**Proteins across post-mortem human skull, pelvis and vertebra bone with marrow (1 to 284 of 569)**

Pieces of skull, pelvis and vertebra were collected at autopsy from deceased donors and analysed as whole bone including its marrow. The samples had been fixed in paraformaldehyde before protein extraction and were measured by label-free data-independent mass spectrometry. The study asks whether skull marrow, which connects to the meninges through small bony channels, differs molecularly from marrow in other bones.

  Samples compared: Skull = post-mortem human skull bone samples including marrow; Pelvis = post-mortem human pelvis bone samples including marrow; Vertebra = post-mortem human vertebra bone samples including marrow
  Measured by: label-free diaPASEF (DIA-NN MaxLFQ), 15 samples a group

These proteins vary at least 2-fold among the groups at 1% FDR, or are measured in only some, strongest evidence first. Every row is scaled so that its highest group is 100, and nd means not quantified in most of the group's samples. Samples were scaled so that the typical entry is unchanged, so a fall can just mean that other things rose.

  COL1A2, Collagen alpha-2(I) chain — Skull = 100, Pelvis = 2, Vertebra = 1
  COL1A1, Collagen alpha-1(I) chain — Skull = 100, Pelvis = 5, Vertebra = 3
  COL3A1, Collagen alpha-1(III) chain — Skull = 100, Pelvis = 3, Vertebra = 3
  SPP2, Secreted phosphoprotein 24 — Skull = 100, Pelvis = 14, Vertebra = 6
  DPT, Dermatopontin — Skull = 100, Pelvis = 7, Vertebra = 5
  BGN, Biglycan — Skull = 100, Pelvis = 8, Vertebra = 15
  F2, Prothrombin — Skull = 100, Pelvis = 10, Vertebra = 8
  PROC, Vitamin K-dependent protein C — Skull = 100, Pelvis = 9, Vertebra = 6
  SOST, Sclerostin — Skull = 100, Pelvis = nd, Vertebra = 6
  OGN, Mimecan — Skull = 100, Pelvis = 10, Vertebra = 21
  APOA2, Apolipoprotein A-II — Skull = 100, Pelvis = 4, Vertebra = 18
  F10, Coagulation factor X — Skull = 100, Pelvis = 18, Vertebra = 12
  SPCS2, Signal peptidase complex subunit 2 — Skull = 38, Pelvis = 100, Vertebra = 22
  PRTN3, Myeloblastin — Skull = 14, Pelvis = 100, Vertebra = 25
  RNASE3, Eosinophil cationic protein — Skull = 17, Pelvis = 100, Vertebra = 37
  CEP192, Centrosomal protein of 192 kDa — Skull = nd, Pelvis = 100, Vertebra = 12
  CHAD, Chondroadherin — Skull = 100, Pelvis = 12, Vertebra = 22
  AKR1E2, 1,5-anhydro-D-fructose reductase — Skull = 17, Pelvis = 100, Vertebra = 30
  AZU1, Azurocidin — Skull = 18, Pelvis = 100, Vertebra = 34
  CALD1, Caldesmon — Skull = 100, Pelvis = 15, Vertebra = 56
  CD5, T-cell surface glycoprotein CD5 — Skull = 100, Pelvis = 15, Vertebra = 17
  NUB1, NEDD8 ultimate buster 1 — Skull = 27, Pelvis = 100, Vertebra = 51
  AHSG, Alpha-2-HS-glycoprotein — Skull = 100, Pelvis = 18, Vertebra = 22
  SERPINF1, Pigment epithelium-derived factor — Skull = 100, Pelvis = 21, Vertebra = 28
  OMD, Osteomodulin — Skull = 100, Pelvis = 25, Vertebra = 18
  SPOUT1, 28S rRNA (uridine-N(3))-methyltransferase — Skull = 12, Pelvis = 100, Vertebra = 17
  HSF1, Heat shock factor protein 1 — Skull = 100, Pelvis = 21, Vertebra = 61
  TAF1, Transcription initiation factor TFIID subunit 1 — Skull = 100, Pelvis = 8, Vertebra = 51
  YLPM1, YLP motif-containing protein 1 — Skull = 100, Pelvis = 23, Vertebra = 35
  CLEC11A, C-type lectin domain family 11 member A — Skull = 100, Pelvis = 24, Vertebra = 32
  CLU, Clusterin — Skull = 100, Pelvis = 24, Vertebra = 53
  COL12A1, Collagen alpha-1(XII) chain — Skull = 100, Pelvis = 22, Vertebra = 20
  VTN, Vitronectin — Skull = 100, Pelvis = 26, Vertebra = 26
  NCAM1, Neural cell adhesion molecule 1 — Skull = 100, Pelvis = 31, Vertebra = 24
  TJP1, Tight junction protein 1 — Skull = 100, Pelvis = 24, Vertebra = 54
  INCENP, Inner centromere protein — Skull = 100, Pelvis = 21, Vertebra = 41
  WDR87, WD repeat-containing protein 87 — Skull = 100, Pelvis = 19, Vertebra = 56
  DPYSL4, Dihydropyrimidinase-related protein 4 — Skull = 100, Pelvis = 24, Vertebra = 47
  KBTBD4, Kelch repeat and BTB domain-containing protein 4 — Skull = nd, Pelvis = 100, Vertebra = 24
  HMGN2, Non-histone chromosomal protein HMG-17 — Skull = 18, Pelvis = 20, Vertebra = 100
  RPL27, Large ribosomal subunit protein eL27 — Skull = 28, Pelvis = 100, Vertebra = 37
  PGLYRP1, Peptidoglycan recognition protein 1 — Skull = 24, Pelvis = 100, Vertebra = 63
  PSMB8, Proteasome subunit beta type-8 — Skull = 39, Pelvis = 100, Vertebra = 38
  DCN, Decorin — Skull = 100, Pelvis = 20, Vertebra = 50
  CUTA, Protein CutA — Skull = 78, Pelvis = 27, Vertebra = 100
  RPL21, Large ribosomal subunit protein eL21 — Skull = 27, Pelvis = 100, Vertebra = 27
  RTN3, Reticulon-3 — Skull = 34, Pelvis = 100, Vertebra = 36
  AKAP9, A-kinase anchor protein 9 — Skull = 21, Pelvis = 100, Vertebra = 53
  FYB1, FYN-binding protein 1 — Skull = 31, Pelvis = 97, Vertebra = 100
  ADAM8, Disintegrin and metalloproteinase domain-containing protein 8 — Skull = nd, Pelvis = 15, Vertebra = 100
  EMILIN1, EMILIN-1 — Skull = 100, Pelvis = 41, Vertebra = 46
  TNS2, Tensin-2 — Skull = 100, Pelvis = 19, Vertebra = 35
  LMNA, Prelamin-A/C — Skull = 100, Pelvis = 32, Vertebra = 42
  PRG2, Bone marrow proteoglycan — Skull = 31, Pelvis = 100, Vertebra = 25
  RPL15, Large ribosomal subunit protein eL15 — Skull = 32, Pelvis = 100, Vertebra = 41
  PROZ, Vitamin K-dependent protein Z — Skull = 100, Pelvis = 17, Vertebra = nd
  B2M, Beta-2-microglobulin — Skull = 31, Pelvis = 100, Vertebra = 48
  ALMS1, Centrosome-associated protein ALMS1 — Skull = 100, Pelvis = 23, Vertebra = 58
  DSP, Desmoplakin — Skull = 100, Pelvis = 23, Vertebra = 56
  CAVIN1, Caveolae-associated protein 1 — Skull = 100, Pelvis = 32, Vertebra = 43
  ELANE, Neutrophil elastase — Skull = 18, Pelvis = 100, Vertebra = 46
  FNIP2, Folliculin-interacting protein 2 — Skull = 36, Pelvis = 18, Vertebra = 100
  PURA, Transcriptional activator protein Pur-alpha — Skull = 100, Pelvis = 45, Vertebra = 95
  DLG2, Disks large homolog 2 — Skull = 64, Pelvis = 29, Vertebra = 100
  IGF2, Insulin-like growth factor 2 — Skull = 100, Pelvis = 21, Vertebra = nd
  SMDT1, Essential MCU regulator, mitochondrial — Skull = nd, Pelvis = 100, Vertebra = 21
  TRAPPC1, Trafficking protein particle complex subunit 1 — Skull = 36, Pelvis = 100, Vertebra = 42
  AP2S1, AP-2 complex subunit sigma — Skull = 49, Pelvis = 100, Vertebra = 38
  RPS4Y1/RPS4X, Small ribosomal subunit protein eS4, Y isoform 1 — Skull = 36, Pelvis = 100, Vertebra = 31
  GRN, Progranulin — Skull = 33, Pelvis = 100, Vertebra = 56
  RPL8, Large ribosomal subunit protein uL2 — Skull = 29, Pelvis = 100, Vertebra = 49
  SERPINA10, Protein Z-dependent protease inhibitor — Skull = 100, Pelvis = 27, Vertebra = 30
  ATP1B1, Sodium/potassium-transporting ATPase subunit beta-1 — Skull = 100, Pelvis = 26, Vertebra = 48
  CWC22, Pre-mRNA-splicing factor CWC22 homolog — Skull = 100, Pelvis = 34, Vertebra = 78
  DPYSL3, Dihydropyrimidinase-related protein 3 — Skull = 100, Pelvis = 39, Vertebra = 40
  ATP5PF, ATP synthase peripheral stalk subunit F6, mitochondrial — Skull = 100, Pelvis = 30, Vertebra = 68
  RAD23B, UV excision repair protein RAD23 homolog B — Skull = 100, Pelvis = 33, Vertebra = 79
  RAP2A/RAP2B/RAP2C, Ras-related protein Rap-2a — Skull = 83, Pelvis = 34, Vertebra = 100
  ABLIM1, Actin-binding LIM protein 1 — Skull = 26, Pelvis = 100, Vertebra = 23
  TMEM109, Voltage-gated monoatomic cation channel TMEM109 — Skull = 90, Pelvis = 39, Vertebra = 100
  GLOD4, Glyoxalase domain-containing protein 4 — Skull = 83, Pelvis = 39, Vertebra = 100
  APOC1, Apolipoprotein C-I — Skull = 100, Pelvis = 20, Vertebra = 51
  UBE2N, Ubiquitin-conjugating enzyme E2 N — Skull = 82, Pelvis = 35, Vertebra = 100
  CD9, CD9 antigen — Skull = 100, Pelvis = 31, Vertebra = 48
  MFGE8, Lactadherin — Skull = 100, Pelvis = 17, Vertebra = 35
  MRC2, C-type mannose receptor 2 — Skull = 100, Pelvis = 43, Vertebra = 38
  SAA4, Serum amyloid A-4 protein — Skull = 100, Pelvis = 26, Vertebra = 26
  KDM2A, Lysine-specific demethylase 2A — Skull = 100, Pelvis = 40, Vertebra = 27
  LUM, Lumican — Skull = 100, Pelvis = 35, Vertebra = 46
  STK26, Serine/threonine-protein kinase 26 — Skull = 58, Pelvis = 34, Vertebra = 100
  ARPC5, Actin-related protein 2/3 complex subunit 5 — Skull = 36, Pelvis = 100, Vertebra = 88
  DPH1, 2-(3-amino-3-carboxypropyl)histidine synthase subunit 1 — Skull = 79, Pelvis = 32, Vertebra = 100
  HSPA1L, Heat shock 70 kDa protein 1-like — Skull = 70, Pelvis = 37, Vertebra = 100
  CSPG4, Chondroitin sulfate proteoglycan 4 — Skull = 100, Pelvis = 57, Vertebra = 31
  SNX33, Sorting nexin-33 — Skull = 30, Pelvis = 100, Vertebra = 58
  PCOLCE, Procollagen C-endopeptidase enhancer 1 — Skull = 100, Pelvis = 42, Vertebra = 29
  UCHL1, Ubiquitin carboxyl-terminal hydrolase isozyme L1 — Skull = 100, Pelvis = nd, Vertebra = 28
  FAM98A, Protein FAM98A — Skull = 100, Pelvis = 28, Vertebra = 54
  F9, Coagulation factor IX — Skull = 100, Pelvis = 44, Vertebra = 26
  HTRA1, Serine protease HTRA1 — Skull = 100, Pelvis = 10, Vertebra = 32
  SLC27A1, Long-chain fatty acid transport protein 1 — Skull = 100, Pelvis = 39, Vertebra = 73
  SEPTIN11, Septin-11 — Skull = 100, Pelvis = 36, Vertebra = 45
  MMP2, 72 kDa type IV collagenase — Skull = 100, Pelvis = 23, Vertebra = 62
  APOA4, Apolipoprotein A-IV — Skull = 100, Pelvis = 19, Vertebra = 29
  GMFG, Glia maturation factor gamma — Skull = 42, Pelvis = 29, Vertebra = 100
  GNG12, Guanine nucleotide-binding protein G(I)/G(S)/G(O) subunit gamma-12 — Skull = 100, Pelvis = 41, Vertebra = 57
  PCBP1, Poly(rC)-binding protein 1 — Skull = 57, Pelvis = 39, Vertebra = 100
  EIF4H, Eukaryotic translation initiation factor 4H — Skull = 49, Pelvis = 35, Vertebra = 100
  S100A13, Protein S100-A13 — Skull = 100, Pelvis = 37, Vertebra = 52
  ENAH, Protein enabled homolog — Skull = 100, Pelvis = 28, Vertebra = 76
  APOE, Apolipoprotein E — Skull = 100, Pelvis = 34, Vertebra = 60
  CKB, Creatine kinase B-type — Skull = 100, Pelvis = 38, Vertebra = 31
  RPF2, Ribosome production factor 2 homolog — Skull = 45, Pelvis = 100, Vertebra = 34
  MGP, Matrix Gla protein — Skull = 100, Pelvis = 20, Vertebra = nd
  COMP, Cartilage oligomeric matrix protein — Skull = 26, Pelvis = nd, Vertebra = 100
  APOA1, Apolipoprotein A-I — Skull = 100, Pelvis = 18, Vertebra = 28
  PPP2CA, Serine/threonine-protein phosphatase 2A catalytic subunit alpha isoform — Skull = 91, Pelvis = 42, Vertebra = 100
  FMNL3, Formin-like protein 3 — Skull = 53, Pelvis = 100, Vertebra = 32
  ZFYVE26, Zinc finger FYVE domain-containing protein 26 — Skull = 100, Pelvis = 37, Vertebra = 22
  RALA, Ras-related protein Ral-A — Skull = 94, Pelvis = 35, Vertebra = 100
  KCTD12, BTB/POZ domain-containing protein KCTD12 — Skull = 100, Pelvis = 38, Vertebra = 48
  CEP135, Centrosomal protein of 135 kDa — Skull = nd, Pelvis = 100, Vertebra = 28
  GLRX, Glutaredoxin-1 — Skull = 69, Pelvis = 29, Vertebra = 100
  AHNAK, Neuroblast differentiation-associated protein AHNAK — Skull = 100, Pelvis = 37, Vertebra = 46
  TMEM205, Transmembrane protein 205 — Skull = 57, Pelvis = 100, Vertebra = 42
  TNC, Tenascin — Skull = 100, Pelvis = 35, Vertebra = 46
  PRR14L, Protein PRR14L — Skull = 100, Pelvis = 30, Vertebra = 39
  POLG, DNA polymerase subunit gamma-1 — Skull = 100, Pelvis = 34, Vertebra = 49
  TCEAL9, Transcription elongation factor A protein-like 9 — Skull = 57, Pelvis = 32, Vertebra = 100
  STXBP1, Syntaxin-binding protein 1 — Skull = 100, Pelvis = 36, Vertebra = 29
  PFDN6, Prefoldin subunit 6 — Skull = 73, Pelvis = 42, Vertebra = 100
  BASP1, Brain acid soluble protein 1 — Skull = 56, Pelvis = 24, Vertebra = 100
  DYNLRB1, Dynein light chain roadblock-type 1 — Skull = 82, Pelvis = 40, Vertebra = 100
  ARHGDIB, Rho GDP-dissociation inhibitor 2 — Skull = 40, Pelvis = 100, Vertebra = 100
  SH3GL1, Endophilin-A2 — Skull = 81, Pelvis = 44, Vertebra = 100
  C9, Complement component C9 — Skull = 100, Pelvis = 23, Vertebra = 38
  RPL28, Large ribosomal subunit protein eL28 — Skull = 30, Pelvis = 100, Vertebra = 49
  EIF3M, Eukaryotic translation initiation factor 3 subunit M — Skull = 40, Pelvis = 100, Vertebra = 69
  NCBP1, Nuclear cap-binding protein subunit 1 — Skull = 41, Pelvis = 100, Vertebra = 54
  GOLM1, Golgi membrane protein 1 — Skull = 100, Pelvis = 41, Vertebra = 77
  NUDT19, Acyl-coenzyme A diphosphatase NUDT19 — Skull = 38, Pelvis = 100, Vertebra = 52
  KNG1, Kininogen-1 — Skull = 100, Pelvis = 25, Vertebra = 29
  MRPS14, Small ribosomal subunit protein uS14m — Skull = 36, Pelvis = 100, Vertebra = 38
  PTTG1IP, Pituitary tumor-transforming gene 1 protein-interacting protein — Skull = 73, Pelvis = 32, Vertebra = 100
  NBN, Nibrin — Skull = 46, Pelvis = 87, Vertebra = 100
  MSLN, Mesothelin — Skull = 35, Pelvis = 100, Vertebra = 35
  COX5B, Cytochrome c oxidase subunit 5B, mitochondrial — Skull = 100, Pelvis = 38, Vertebra = 87
  RHOA, Transforming protein RhoA — Skull = 37, Pelvis = 100, Vertebra = 57
  LXN, Latexin — Skull = 100, Pelvis = 38, Vertebra = 71
  CKM, Creatine kinase M-type — Skull = 42, Pelvis = 100, Vertebra = 15
  RPL32, Large ribosomal subunit protein eL32 — Skull = 33, Pelvis = 100, Vertebra = 49
  IGLC3, Immunoglobulin lambda constant 3 — Skull = 37, Pelvis = 23, Vertebra = 100
  STK25/STK26/STK24, Serine/threonine-protein kinase 25 — Skull = 37, Pelvis = 60, Vertebra = 100
  FAM162A, Protein FAM162A — Skull = 43, Pelvis = 100, Vertebra = 47
  PSMB5, Proteasome subunit beta type-5 — Skull = 87, Pelvis = 100, Vertebra = 43
  CSNK1D, Casein kinase I isoform delta — Skull = 50, Pelvis = 100, Vertebra = 45
  TPM4, Tropomyosin alpha-4 chain — Skull = 100, Pelvis = 35, Vertebra = 81
  UBQLN1, Ubiquilin-1 — Skull = 39, Pelvis = 100, Vertebra = 71
  RAB5C, Ras-related protein Rab-5C — Skull = 78, Pelvis = 47, Vertebra = 100
  PFN2, Profilin-2 — Skull = 100, Pelvis = 44, Vertebra = 32
  DUSP23, Dual specificity protein phosphatase 23 — Skull = 42, Pelvis = 100, Vertebra = 78
  GNG2, Guanine nucleotide-binding protein G(I)/G(S)/G(O) subunit gamma-2 — Skull = 100, Pelvis = 44, Vertebra = 99
  PLAUR, Urokinase plasminogen activator surface receptor — Skull = 100, Pelvis = 33, Vertebra = 72
  GRB2, Growth factor receptor-bound protein 2 — Skull = 47, Pelvis = 100, Vertebra = 76
  PTGES3, Prostaglandin E synthase 3 — Skull = 47, Pelvis = 93, Vertebra = 100
  APOC3, Apolipoprotein C-III — Skull = 100, Pelvis = 27, Vertebra = 39
  SLC4A1AP, Kanadaptin — Skull = 47, Pelvis = 100, Vertebra = 83
  LAMC1, Laminin subunit gamma-1 — Skull = 100, Pelvis = 36, Vertebra = 57
  PLEC, Plectin — Skull = 100, Pelvis = 44, Vertebra = 53
  MB, Myoglobin — Skull = 26, Pelvis = 100, Vertebra = 22
  COL11A2, Collagen alpha-2(XI) chain — Skull = 100, Pelvis = nd, Vertebra = 31
  CFAP99, Cilia- and flagella-associated protein 99 — Skull = 100, Pelvis = 43, Vertebra = 91
  BLTP2, Bridge-like lipid transfer protein family member 2 — Skull = 100, Pelvis = 36, Vertebra = 58
  SF3B5, Splicing factor 3B subunit 5 — Skull = 68, Pelvis = 100, Vertebra = 41
  LAMB2, Laminin subunit beta-2 — Skull = 100, Pelvis = 33, Vertebra = 39
  NDUFA2, NADH dehydrogenase [ubiquinone] 1 alpha subcomplex subunit 2 — Skull = 100, Pelvis = 43, Vertebra = 87
  RALB, Ras-related protein Ral-B — Skull = 100, Pelvis = 36, Vertebra = 89
  STAT6, Signal transducer and activator of transcription 6 — Skull = 48, Pelvis = 100, Vertebra = 75
  VMA12, Vacuolar ATPase assembly protein VMA12 — Skull = 100, Pelvis = 38, Vertebra = 76
  RWDD1, RWD domain-containing protein 1 — Skull = 68, Pelvis = 47, Vertebra = 100
  EXOSC3, Exosome complex component RRP40 — Skull = 40, Pelvis = 100, Vertebra = 39
  TAGLN, Transgelin — Skull = 100, Pelvis = 34, Vertebra = 60
  ADIPOQ, Adiponectin — Skull = 100, Pelvis = 55, Vertebra = 30
  EFR3A, Protein EFR3 homolog A — Skull = 38, Pelvis = 100, Vertebra = 59
  MGST3, Glutathione S-transferase 3, mitochondrial — Skull = 92, Pelvis = 100, Vertebra = 42
  TUBA4A, Tubulin alpha-4A chain — Skull = 72, Pelvis = 37, Vertebra = 100
  SELENOH, Selenoprotein H — Skull = 58, Pelvis = 29, Vertebra = 100
  AIMP2, Aminoacyl tRNA synthase complex-interacting multifunctional protein 2 — Skull = 40, Pelvis = 100, Vertebra = 77
  NXNL1, Nucleoredoxin-like protein 1 — Skull = 100, Pelvis = 33, Vertebra = 74
  TERF2, Telomeric repeat-binding factor 2 — Skull = 41, Pelvis = 100, Vertebra = 60
  ANP32E, Acidic leucine-rich nuclear phosphoprotein 32 family member E — Skull = 29, Pelvis = 39, Vertebra = 100
  VIM, Vimentin — Skull = 100, Pelvis = 44, Vertebra = 74
  BNIP2, BCL2/adenovirus E1B 19 kDa protein-interacting protein 2 — Skull = nd, Pelvis = 100, Vertebra = 40
  PCBP2, Poly(rC)-binding protein 2 — Skull = 54, Pelvis = 45, Vertebra = 100
  HMGN1, Non-histone chromosomal protein HMG-14 — Skull = 31, Pelvis = 18, Vertebra = 100
  CPN2, Carboxypeptidase N subunit 2 — Skull = 100, Pelvis = 36, Vertebra = 72
  PSMD7, 26S proteasome non-ATPase regulatory subunit 7 — Skull = 45, Pelvis = 100, Vertebra = 70
  POLE3, DNA polymerase epsilon subunit 3 — Skull = 78, Pelvis = 36, Vertebra = 100
  GAS6, Growth arrest-specific protein 6 — Skull = 100, Pelvis = 23, Vertebra = 28
  FRMD4B, FERM domain-containing protein 4B — Skull = 100, Pelvis = 26, Vertebra = 75
  MT-ND2, NADH-ubiquinone oxidoreductase chain 2 — Skull = 43, Pelvis = 100, Vertebra = 38
  ENO2, Gamma-enolase — Skull = 100, Pelvis = 36, Vertebra = 57
  CST3, Cystatin-C — Skull = 100, Pelvis = 58, Vertebra = 44
  PHLDB1, Pleckstrin homology-like domain family B member 1 — Skull = 38, Pelvis = 24, Vertebra = 100
  PLAT, Tissue-type plasminogen activator — Skull = 100, Pelvis = nd, Vertebra = 29
  PTMA, Prothymosin alpha — Skull = 28, Pelvis = 40, Vertebra = 100
  CYBRD1, Plasma membrane ascorbate-dependent reductase CYBRD1 — Skull = 100, Pelvis = 32, Vertebra = 48
  RPS12, Small ribosomal subunit protein eS12 — Skull = 45, Pelvis = 100, Vertebra = 93
  ANXA2, Annexin A2 — Skull = 100, Pelvis = 46, Vertebra = 50
  NAT1, Arylamine N-acetyltransferase 1 — Skull = 48, Pelvis = 100, Vertebra = 44
  VWF, von Willebrand factor — Skull = 100, Pelvis = 44, Vertebra = 43
  NUDT4B/NUDT4, Diphosphoinositol polyphosphate phosphohydrolase NUDT4B — Skull = 82, Pelvis = 39, Vertebra = 100
  RPE, Ribulose-phosphate 3-epimerase — Skull = 36, Pelvis = 100, Vertebra = 40
  RAC2/RAC1, Ras-related C3 botulinum toxin substrate 2 — Skull = 46, Pelvis = 100, Vertebra = 54
  MYO6, Unconventional myosin-VI — Skull = 100, Pelvis = 38, Vertebra = 48
  GNG5, Guanine nucleotide-binding protein G(I)/G(S)/G(O) subunit gamma-5 — Skull = 54, Pelvis = 42, Vertebra = 100
  RPS20, Small ribosomal subunit protein uS10 — Skull = 38, Pelvis = 100, Vertebra = 50
  PLG, Plasminogen — Skull = 100, Pelvis = 57, Vertebra = 37
  CELF2, CUGBP Elav-like family member 2 — Skull = 44, Pelvis = 100, Vertebra = 86
  S100A8, Protein S100-A8 — Skull = 36, Pelvis = 80, Vertebra = 100
  RAD23A, UV excision repair protein RAD23 homolog A — Skull = 100, Pelvis = 34, Vertebra = 56
  RPL17, Large ribosomal subunit protein uL22 — Skull = 47, Pelvis = 99, Vertebra = 100
  PGLS, 6-phosphogluconolactonase — Skull = 100, Pelvis = 42, Vertebra = 95
  MRPS17, Small ribosomal subunit protein uS17m — Skull = nd, Pelvis = 100, Vertebra = 42
  GALM, Galactose mutarotase — Skull = 93, Pelvis = 37, Vertebra = 100
  H1-5, Histone H1.5 — Skull = 33, Pelvis = 84, Vertebra = 100
  TRAM1, Translocating chain-associated membrane protein 1 — Skull = 32, Pelvis = 100, Vertebra = 36
  NEURL4, Neuralized-like protein 4 — Skull = 40, Pelvis = 100, Vertebra = 59
  TCP11L1, T-complex protein 11-like protein 1 — Skull = 100, Pelvis = 43, Vertebra = 77
  TUBA1A, Tubulin alpha-1A chain — Skull = 87, Pelvis = 35, Vertebra = 100
  STMN2, Stathmin-2 — Skull = nd, Pelvis = 32, Vertebra = 100
  F11R, Junctional adhesion molecule A — Skull = 100, Pelvis = 45, Vertebra = 85
  ATL2, Atlastin-2 — Skull = 27, Pelvis = 100, Vertebra = 49
  PROS1, Vitamin K-dependent protein S — Skull = 100, Pelvis = 60, Vertebra = 39
  CAMSAP3, Calmodulin-regulated spectrin-associated protein 3 — Skull = 100, Pelvis = 36, Vertebra = 51
  PODXL, Podocalyxin — Skull = 100, Pelvis = nd, Vertebra = 37
  MRPL22, Large ribosomal subunit protein uL22m — Skull = 100, Pelvis = 73, Vertebra = 44
  SYNPO2, Synaptopodin-2 — Skull = 100, Pelvis = 37, Vertebra = 47
  EPPK1/PLEC, Epiplakin — Skull = 100, Pelvis = 42, Vertebra = 46
  NOL10, Nucleolar protein 10 — Skull = 54, Pelvis = 37, Vertebra = 100
  HARS2, Histidine--tRNA ligase, mitochondrial — Skull = 100, Pelvis = 42, Vertebra = 72
  UQCR10, Cytochrome b-c1 complex subunit 9 — Skull = 50, Pelvis = 100, Vertebra = 43
  NHP2, H/ACA ribonucleoprotein complex subunit 2 — Skull = 79, Pelvis = 35, Vertebra = 100
  SEL1L, Protein sel-1 homolog 1 — Skull = 46, Pelvis = 100, Vertebra = 51
  GNAI1, Guanine nucleotide-binding protein G(i) subunit alpha-1 — Skull = 100, Pelvis = 53, Vertebra = 37
  EMD, Emerin — Skull = 100, Pelvis = 47, Vertebra = 92
  SELENOP, Selenoprotein P — Skull = 100, Pelvis = 44, Vertebra = 42
  CHCHD3, MICOS complex subunit MIC19 — Skull = 94, Pelvis = 46, Vertebra = 100
  UBAP2L, Ubiquitin-associated protein 2-like — Skull = 35, Pelvis = 45, Vertebra = 100
  DCPS, m7GpppX diphosphatase — Skull = 49, Pelvis = 100, Vertebra = 73
  COL14A1, Collagen alpha-1(XIV) chain — Skull = 100, Pelvis = 40, Vertebra = 51
  HMGB2, High mobility group protein B2 — Skull = 38, Pelvis = 100, Vertebra = 42
  ZNF22, Zinc finger protein 22 — Skull = 56, Pelvis = 100, Vertebra = 43
  TAX1BP1, Tax1-binding protein 1 — Skull = 100, Pelvis = 49, Vertebra = 81
  CCDC40, Coiled-coil domain-containing protein 40 — Skull = 49, Pelvis = 100, Vertebra = 34
  MRPS12, Small ribosomal subunit protein uS12m — Skull = 100, Pelvis = 41, Vertebra = 67
  CLTB, Clathrin light chain B — Skull = 100, Pelvis = 41, Vertebra = 87
  NUCKS1, Nuclear ubiquitous casein and cyclin-dependent kinase substrate 1 — Skull = 100, Pelvis = 34, Vertebra = 99
  APOH, Beta-2-glycoprotein 1 — Skull = 100, Pelvis = 34, Vertebra = 49
  BCAP29, B-cell receptor-associated protein 29 — Skull = 37, Pelvis = 100, Vertebra = 45
  EIF4E, Eukaryotic translation initiation factor 4E — Skull = 50, Pelvis = 100, Vertebra = 71
  TXN2, Thioredoxin, mitochondrial — Skull = 37, Pelvis = 100, Vertebra = 45
  ATP5F1D, ATP synthase F(1) complex subunit delta, mitochondrial — Skull = 100, Pelvis = 35, Vertebra = 62
  TMCO1, Calcium load-activated calcium channel — Skull = 37, Pelvis = 100, Vertebra = 56
  ZC3H7A, Zinc finger CCCH domain-containing protein 7A — Skull = 74, Pelvis = 33, Vertebra = 100
  HNRNPA0, Heterogeneous nuclear ribonucleoprotein A0 — Skull = 44, Pelvis = 73, Vertebra = 100
  C4BPB, C4b-binding protein beta chain — Skull = 100, Pelvis = 67, Vertebra = 46
  DYNLL1, Dynein light chain 1, cytoplasmic — Skull = 69, Pelvis = 100, Vertebra = 42
  PRDX2, Peroxiredoxin-2 — Skull = 100, Pelvis = 42, Vertebra = 53
  SUMO1P1, Small ubiquitin-related modifier 5 — Skull = 42, Pelvis = 100, Vertebra = 57
  H2AC20/H2AC18, Histone H2A type 2-C — Skull = 32, Pelvis = 100, Vertebra = 73
  H2AZ1/H2AZ2, Histone H2A.Z — Skull = 37, Pelvis = 100, Vertebra = 44
  PPP3R1, Calcineurin subunit B type 1 — Skull = 91, Pelvis = 47, Vertebra = 100
  GPNMB, Transmembrane glycoprotein NMB — Skull = 60, Pelvis = 36, Vertebra = 100
  SNRPB/SNRPN, Small nuclear ribonucleoprotein-associated proteins B and B' — Skull = 47, Pelvis = 100, Vertebra = 56
  TUBB8, Tubulin beta-8 chain — Skull = 52, Pelvis = 45, Vertebra = 100
  RASA4B/RASA4, Ras GTPase-activating protein 4B — Skull = 100, Pelvis = nd, Vertebra = 33
  NOC3L, Nucleolar complex protein 3 homolog — Skull = 100, Pelvis = 39, Vertebra = 83
  TPM3, Tropomyosin alpha-3 chain — Skull = 61, Pelvis = 42, Vertebra = 100
  MRPS34, Small ribosomal subunit protein mS34 — Skull = 24, Pelvis = 100, Vertebra = 33
  NAXE, NAD(P)H-hydrate epimerase — Skull = 100, Pelvis = 47, Vertebra = 78
  ISYNA1, Inositol-3-phosphate synthase 1 — Skull = 100, Pelvis = 50, Vertebra = 64
  KLKB1, Plasma kallikrein — Skull = 100, Pelvis = 42, Vertebra = 51
  FTH1, Ferritin heavy chain — Skull = 27, Pelvis = 100, Vertebra = 70

The skull samples are highest in type I and III collagens, bone matrix proteoglycans (biglycan, mimecan, osteomodulin, chondroadherin), and sclerostin, an osteocyte product not detected in pelvis. Vitamin K-dependent proteins such as prothrombin, protein C and factor X, which bind bone mineral, also peak in skull. The pelvis is highest in neutrophil and eosinophil granule proteins (myeloblastin, azurocidin, eosinophil cationic protein), so part of the pattern likely reflects a different ratio of mineralised bone to marrow in each site rather than changes within the marrow cells themselves.